## Polar metabolites of Synechocystis sp. PCC 6803 across a sinusoidal 24-hour light-dark cycle

Cultures of the model cyanobacterium Synechocystis sp. PCC 6803 were entrained for three days in a photobioreactor whose light rose and fell as a sinusoid, peaking at about 1,600 µmol photons m⁻² s⁻¹, with darkness through the night. Cells were sampled every 30 to 120 minutes over one full cycle and quenched quickly. The polar methanol-water phase of a biphasic extraction was measured by targeted HILIC tandem mass spectrometry. Time zero corresponds to 7 am.

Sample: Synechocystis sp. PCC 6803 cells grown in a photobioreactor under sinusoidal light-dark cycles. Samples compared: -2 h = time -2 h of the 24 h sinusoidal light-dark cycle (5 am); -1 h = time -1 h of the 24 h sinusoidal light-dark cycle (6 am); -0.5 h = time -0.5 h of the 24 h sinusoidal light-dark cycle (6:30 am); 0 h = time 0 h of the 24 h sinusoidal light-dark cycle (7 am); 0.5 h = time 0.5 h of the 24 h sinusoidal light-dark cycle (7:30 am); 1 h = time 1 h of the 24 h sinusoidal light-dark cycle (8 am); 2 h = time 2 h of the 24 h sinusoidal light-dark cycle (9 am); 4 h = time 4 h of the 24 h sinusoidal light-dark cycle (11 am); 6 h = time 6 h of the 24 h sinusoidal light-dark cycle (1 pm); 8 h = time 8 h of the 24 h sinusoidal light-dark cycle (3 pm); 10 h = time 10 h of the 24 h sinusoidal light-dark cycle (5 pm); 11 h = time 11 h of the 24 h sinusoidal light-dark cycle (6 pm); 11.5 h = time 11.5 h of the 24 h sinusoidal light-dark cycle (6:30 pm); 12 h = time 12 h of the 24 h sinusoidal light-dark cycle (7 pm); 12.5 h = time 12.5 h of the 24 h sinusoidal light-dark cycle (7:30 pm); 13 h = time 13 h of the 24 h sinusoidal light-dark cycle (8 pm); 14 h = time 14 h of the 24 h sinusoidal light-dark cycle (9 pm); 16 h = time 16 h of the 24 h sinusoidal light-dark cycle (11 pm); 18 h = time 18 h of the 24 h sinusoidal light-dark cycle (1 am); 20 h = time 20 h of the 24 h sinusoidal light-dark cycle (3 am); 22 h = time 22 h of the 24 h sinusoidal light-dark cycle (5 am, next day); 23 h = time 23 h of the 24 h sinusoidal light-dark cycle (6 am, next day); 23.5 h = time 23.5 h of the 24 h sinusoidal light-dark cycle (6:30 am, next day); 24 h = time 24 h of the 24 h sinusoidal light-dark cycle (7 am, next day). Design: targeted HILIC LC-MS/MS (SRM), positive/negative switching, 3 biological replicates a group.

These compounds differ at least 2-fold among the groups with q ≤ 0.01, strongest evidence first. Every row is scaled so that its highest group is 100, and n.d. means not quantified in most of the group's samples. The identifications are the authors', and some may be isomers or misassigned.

| Compound | -2 h | -1 h | -0.5 h | 0 h | 0.5 h | 1 h | 2 h | 4 h | 6 h | 8 h | 10 h | 11 h | 11.5 h | 12 h | 12.5 h | 13 h | 14 h | 16 h | 18 h | 20 h | 22 h | 23 h | 23.5 h | 24 h |
| --- | --- | --- | --- | --- | --- | --- | --- | --- | --- | --- | --- | --- | --- | --- | --- | --- | --- | --- | --- | --- | --- | --- | --- | --- |
| Argininosuccinic acid | 9 | 8 | 7 | 6 | 30 | 75 | 100 | 33 | 32 | 16 | 11 | 9 | 8 | 7 | 10 | 8 | 10 | 5 | 9 | 3 | 3 | 2 | 4 | 3 |
| Inosine | 21 | 18 | 17 | 13 | 43 | 100 | 80 | 67 | 61 | 18 | 13 | 10 | 8 | 7 | 4 | 5 | 6 | 4 | 6 | 4 | 5 | 5 | 7 | 5 |
| Hypoxanthine | 11 | 15 | 10 | 9 | 30 | 100 | 63 | 42 | 38 | 12 | 8 | 7 | 6 | 5 | 3 | 3 | 4 | 2 | 5 | 3 | 3 | 3 | 5 | 3 |
| IMP | 21 | 16 | 17 | 20 | 43 | 100 | 92 | 63 | 30 | 20 | 9 | 11 | 8 | 6 | 2 | 5 | 5 | 3 | 4 | 4 | 4 | 3 | 6 | 5 |
| CTP | 6 | 9 | 13 | 9 | 18 | 35 | 61 | 100 | 95 | 27 | 19 | 18 | 12 | 10 | 12 | 9 | 8 | 6 | 11 | 2 | 3 | 1 | 4 | 3 |
| Citrulline | 11 | 15 | 13 | 11 | 65 | 100 | 98 | 31 | 36 | 22 | 16 | 17 | 14 | 12 | 15 | 13 | 15 | 14 | 13 | 9 | 12 | 9 | 15 | 13 |
| Valine | 27 | 29 | 20 | 17 | 85 | 100 | 91 | 92 | 84 | 59 | 45 | 43 | 38 | 33 | 26 | 18 | 22 | 17 | 25 | 18 | 12 | 9 | 12 | 12 |
| Tryptophan | 20 | 19 | 17 | 16 | 79 | 95 | 91 | 100 | 94 | 60 | 56 | 50 | 39 | 37 | 27 | 17 | 22 | 17 | 27 | 15 | 12 | 10 | 13 | 14 |
| Aspartic acid | 27 | 34 | 26 | 19 | 56 | 89 | 77 | 85 | 100 | 51 | 36 | 38 | 32 | 23 | 21 | 15 | 18 | 19 | 18 | 11 | 13 | 11 | 17 | 9 |
| CMP | 31 | 27 | 23 | 21 | 38 | 88 | 100 | 64 | 49 | 45 | 35 | 37 | 26 | 25 | 22 | 20 | 23 | 17 | 20 | 13 | 10 | 8 | 14 | 12 |
| Proline | 22 | 23 | 17 | 17 | 31 | 72 | 78 | 100 | 100 | 57 | 49 | 43 | 39 | 30 | 30 | 20 | 24 | 14 | 30 | 12 | 8 | 6 | 13 | 9 |
| Tyrosine | 24 | 23 | 18 | 14 | 70 | 68 | 77 | 94 | 100 | 73 | 62 | 57 | 47 | 37 | 27 | 18 | 24 | 20 | 29 | 16 | 14 | 11 | 17 | 16 |
| Isoleucine | 30 | 29 | 24 | 18 | 97 | 100 | 87 | 93 | 91 | 58 | 54 | 50 | 47 | 42 | 35 | 23 | 32 | 24 | 39 | 20 | 15 | 12 | 15 | 13 |
| Leucine | 32 | 32 | 25 | 21 | 62 | 97 | 89 | 94 | 100 | 61 | 54 | 51 | 43 | 41 | 39 | 24 | 36 | 22 | 40 | 21 | 18 | 13 | 16 | 16 |
| Methionine | 29 | 20 | 22 | 14 | 54 | 100 | 83 | 79 | 85 | 56 | 46 | 48 | 40 | 29 | 26 | 17 | 17 | 17 | 23 | 18 | 14 | 12 | 15 | 15 |
| UDP-glucose | 34 | 42 | 34 | 26 | 47 | 70 | 80 | 86 | 100 | 80 | 72 | 76 | 57 | 43 | 32 | 29 | 34 | 35 | 27 | 18 | 19 | 14 | 22 | 20 |
| Threonine | 60 | 35 | 24 | 22 | 59 | 79 | 95 | 100 | 86 | 64 | 59 | 46 | 45 | 33 | 29 | 20 | 19 | 15 | 25 | 20 | 13 | 9 | 13 | 14 |
| Phenylalanine | 33 | 28 | 27 | 23 | 72 | 86 | 79 | 90 | 100 | 65 | 63 | 65 | 50 | 49 | 38 | 29 | 39 | 26 | 41 | 23 | 18 | 15 | 19 | 21 |
| Asparagine | 12 | 14 | 11 | 10 | 50 | 100 | 79 | 30 | 35 | 18 | 15 | 12 | 13 | 9 | 16 | 12 | 13 | 13 | 12 | 6 | 9 | 6 | 14 | 9 |
| Arginine | 27 | 46 | 46 | 35 | 51 | 64 | 87 | 100 | 99 | 55 | 43 | 41 | 26 | 31 | 30 | 29 | 26 | 21 | 31 | 12 | 16 | 11 | 17 | 17 |
| Maltotetraose | 23 | 25 | 20 | 9 | 16 | 32 | 35 | 61 | 100 | 55 | 77 | 84 | 66 | 55 | 62 | 54 | 46 | 52 | 58 | 39 | 34 | 24 | 42 | 28 |
| S-Adenosylmethionine | 43 | 58 | 44 | 31 | 61 | 100 | 84 | 73 | 75 | 39 | 43 | 46 | 31 | 28 | 36 | 25 | 26 | 19 | 29 | 17 | 18 | 15 | 23 | 16 |
| Malic acid | 36 | 37 | 35 | 27 | 64 | 100 | 89 | 69 | 79 | 50 | 46 | 49 | 35 | 36 | 43 | 36 | 40 | 28 | 38 | 15 | 17 | 16 | 27 | 16 |
| Serine | 39 | 33 | 28 | 24 | 100 | 92 | 93 | 90 | 73 | 64 | 50 | 53 | 44 | 36 | 32 | 23 | 25 | 25 | 28 | 22 | 18 | 15 | 23 | 22 |
| Cytidine | 31 | 35 | 27 | 18 | 35 | 100 | 86 | 56 | 56 | 26 | 21 | 27 | 20 | 18 | 22 | 14 | 15 | 11 | 17 | 8 | 12 | 10 | 18 | 10 |
| Fumaric acid | 38 | 34 | 36 | 24 | 65 | 100 | 98 | 69 | 77 | 52 | 48 | 50 | 37 | 36 | 46 | 32 | 42 | 32 | 35 | 15 | 16 | 16 | 28 | 17 |
| cGMP | 100 | 59 | 53 | 35 | 48 | 57 | 77 | 50 | 49 | 33 | 27 | 21 | 13 | 12 | 15 | 15 | 14 | 14 | 17 | 10 | 10 | 11 | 25 | 9 |
| Glutamine | 38 | 51 | 34 | 39 | 56 | 93 | 100 | 95 | 72 | 44 | 25 | 20 | 27 | 18 | 23 | 17 | 32 | 21 | 34 | 18 | 23 | 22 | 27 | 35 |
| 2-Phosphoglyceric acid or 3-Phosphoglyceric acid | 29 | 33 | 34 | 28 | 59 | 80 | 49 | 83 | 100 | 60 | 48 | 63 | 45 | 43 | 21 | 25 | 15 | 15 | 26 | 20 | 19 | 15 | 33 | 20 |
| Trehalose | 23 | 27 | 25 | 15 | 65 | 22 | 22 | 29 | 45 | 40 | 82 | 100 | 67 | 68 | 83 | 66 | 79 | 81 | 94 | 56 | 54 | 46 | 79 | 53 |
| Alanine | 59 | 72 | 62 | 81 | 100 | 97 | 97 | 88 | 61 | 51 | 31 | 20 | 25 | 12 | 22 | 16 | 25 | 33 | 29 | 29 | 41 | 36 | 40 | 40 |
| Ribose 1-phosphate | 78 | 63 | 57 | 46 | 59 | 81 | 61 | 73 | 100 | 57 | 49 | 65 | 53 | 50 | 51 | 50 | 54 | 35 | 67 | 22 | 22 | 18 | 34 | 13 |
| Pentose phosphate | 79 | 64 | 58 | 46 | 59 | 82 | 61 | 73 | 100 | 57 | 49 | 65 | 53 | 50 | 51 | 50 | 54 | 35 | 67 | 22 | 22 | 18 | 34 | 13 |
| Phosphoenolpyruvic acid | 18 | 27 | 29 | 26 | 57 | 73 | 35 | 81 | 100 | 46 | 30 | 55 | 34 | 40 | 18 | 22 | 14 | 14 | 21 | 16 | 16 | 13 | 34 | 17 |
| Ribulose 5-phosphate | 80 | 64 | 58 | 47 | 62 | 83 | 61 | 73 | 100 | 58 | 50 | 67 | 54 | 50 | 52 | 51 | 53 | 32 | 69 | 22 | 22 | 18 | 35 | 14 |
| Ribose 5-phosphate | 81 | 65 | 59 | 47 | 62 | 84 | 62 | 75 | 100 | 58 | 51 | 68 | 54 | 52 | 53 | 51 | 55 | 34 | 70 | 22 | 22 | 19 | 35 | 14 |
| Methionine sulfoxide | 91 | 66 | 58 | 51 | 53 | 100 | 60 | 84 | 89 | 48 | 46 | 50 | 39 | 34 | 35 | 29 | 37 | 28 | 38 | 24 | 25 | 21 | 36 | 29 |
| Glutathione disulfide | 47 | 45 | 42 | 32 | 45 | 54 | 59 | 75 | 100 | 69 | 75 | 77 | 59 | 54 | 60 | 55 | 53 | 51 | 60 | 41 | 40 | 34 | 52 | 40 |
| Sucrose | 22 | 26 | 20 | 15 | 61 | 20 | 21 | 28 | 43 | 39 | 80 | 100 | 65 | 68 | 82 | 66 | 79 | 79 | 96 | 41 | 57 | 46 | 79 | 48 |
| Glycerol 3-phosphate | 19 | 31 | 29 | 27 | 43 | 55 | 57 | 66 | 100 | 64 | 55 | 62 | 51 | 47 | 52 | 39 | 48 | 33 | 63 | 29 | 19 | 18 | 28 | 10 |
| FMN | 82 | 78 | 71 | 41 | 41 | 78 | 50 | 84 | 100 | 58 | 44 | 41 | 34 | 30 | 35 | 32 | 30 | 25 | 36 | 28 | 16 | 19 | 45 | 24 |
| Lactic acid | 65 | 67 | 25 | 10 | 49 | 52 | 67 | 100 | 59 | 54 | 71 | 48 | 36 | 43 | 63 | 38 | 46 | 7 | 65 | 22 | 17 | 14 | 16 | 19 |
| N-Acetylmannosamine | 11 | 21 | 4 | 18 | 10 | 5 | 20 | 33 | 65 | 88 | 100 | 48 | 62 | 22 | 47 | 28 | 11 | 8 | 25 | 34 | 22 | 13 | 6 | 9 |
| Lysine | 71 | 77 | 100 | 93 | 84 | 52 | 46 | 35 | 33 | 33 | 36 | 32 | 26 | 28 | 32 | 30 | 36 | 42 | 54 | 33 | 32 | 23 | 32 | 40 |
| GMP | 33 | 28 | 31 | 26 | 52 | 81 | 100 | 71 | 46 | 53 | 45 | 38 | 30 | 26 | 21 | 28 | 29 | 24 | 23 | 23 | 14 | 9 | 18 | 21 |
| Betaine | 41 | 22 | 49 | 41 | 50 | 54 | 50 | 47 | 48 | 35 | 27 | 17 | 20 | 26 | 26 | 10 | 14 | 20 | 29 | 12 | 67 | 58 | 100 | 67 |
| Thiamine pyrophosphate | 96 | 71 | 81 | 81 | 100 | 68 | 97 | 91 | 66 | 57 | 47 | 38 | 37 | 10 | 35 | 29 | 39 | 31 | 42 | 34 | 25 | 18 | 30 | 31 |
| Pipecolic acid | 56 | 82 | 58 | 49 | 63 | 100 | 71 | 64 | 60 | 38 | 35 | 41 | 35 | 30 | 35 | 29 | 37 | 34 | 43 | 37 | 41 | 32 | 55 | 40 |
| Saccharopine | 6 | 6 | 10 | 4 | 27 | 33 | 34 | 45 | 100 | 15 | 11 | 10 | 19 | 4 | 4 | 6 | 20 | 11 | 6 | 5 | 15 | 5 | 3 | 2 |
| Deoxyguanosine | 49 | 38 | 40 | 26 | 45 | 57 | 64 | 93 | 100 | 56 | 48 | 52 | 36 | 40 | 43 | 33 | 41 | 37 | 33 | 26 | 35 | 35 | 51 | 29 |
| Glycerophosphocholine | 34 | 56 | 46 | 39 | 58 | 100 | 59 | 59 | 38 | 31 | 49 | 35 | 33 | 29 | 20 | 21 | 34 | 36 | 32 | 14 | 23 | 14 | 40 | 25 |
| 2-Methylglutaric acid | 68 | 100 | 73 | 68 | 71 | 97 | 89 | 87 | 78 | 60 | 45 | 36 | 37 | 36 | 37 | 30 | 43 | 34 | 30 | 24 | 28 | 29 | 43 | 32 |
| GTP | 71 | 41 | 56 | 46 | 82 | 100 | 94 | 84 | 65 | 57 | 42 | 44 | 46 | 45 | 24 | 46 | 40 | 22 | 45 | 28 | 21 | 11 | 36 | 24 |
| Glutathione | 31 | 89 | 70 | 64 | 59 | 100 | 90 | 79 | 79 | 74 | 71 | 55 | 65 | 26 | 48 | 41 | 54 | 40 | 49 | 32 | 25 | 21 | 34 | 24 |
| Acetyl-CoA | 100 | 60 | 75 | 53 | 56 | 46 | 59 | 40 | 50 | 36 | 23 | 18 | 28 | 8 | 27 | 24 | 50 | 23 | 38 | 24 | 22 | 16 | 28 | 25 |
| Ornithine | 19 | 54 | 38 | 52 | 47 | 49 | 58 | 70 | 100 | 73 | 45 | 49 | 39 | 30 | 49 | 43 | 48 | 39 | 40 | 27 | 26 | 18 | 22 | 32 |
| Cystathionine | 48 | 83 | 83 | 63 | 83 | 75 | 100 | 27 | 27 | 41 | 25 | 26 | 20 | 18 | 18 | 23 | 36 | 27 | 51 | 33 | 24 | 29 | 55 | 17 |
| ATP | 100 | 77 | 86 | 70 | 64 | 76 | 51 | 56 | 50 | 43 | 39 | 49 | 48 | 40 | 34 | 51 | 48 | 38 | 67 | 26 | 26 | 14 | 53 | 32 |
| AMP | 63 | 55 | 53 | 41 | 89 | 84 | 100 | 72 | 59 | 64 | 61 | 54 | 51 | 30 | 32 | 42 | 54 | 38 | 53 | 28 | 21 | 16 | 50 | 28 |
| Citric acid | 54 | 62 | 67 | 60 | 57 | 73 | 39 | 100 | 77 | 30 | 45 | 44 | 25 | 22 | 28 | 30 | 45 | 23 | 38 | 33 | 42 | 34 | 47 | 42 |
| Isocitric acid | 51 | 30 | 38 | 100 | 27 | 93 | 20 | 74 | 74 | 29 | 26 | 17 | 32 | 15 | 17 | 11 | 28 | 11 | 23 | 23 | 20 | 18 | 54 | 20 |
| Cytosine | 40 | 76 | 55 | 26 | 54 | 100 | 56 | 37 | 59 | 24 | 22 | 28 | 20 | 27 | 22 | 20 | 15 | 27 | 27 | 21 | 22 | 27 | 55 | 25 |
| Taurine | 27 | 47 | 38 | 25 | 35 | 82 | 57 | 62 | 100 | 64 | 56 | 81 | 44 | 50 | 55 | 49 | 53 | 42 | 70 | 46 | 32 | 26 | 38 | 32 |
| ADP | 90 | 88 | 91 | 79 | 100 | 100 | 97 | 78 | 70 | 66 | 67 | 64 | 58 | 53 | 48 | 61 | 63 | 56 | 75 | 39 | 41 | 25 | 64 | 47 |

Many amino acids, along with purine-salvage intermediates such as IMP, inosine and hypoxanthine, peak one to six hours after time zero and then decline through the afternoon and night. This fits an early lag phase in which small building blocks pile up before protein and nucleic acid synthesis draw them down. Trehalose and maltotetraose instead stay relatively high from late afternoon into the night.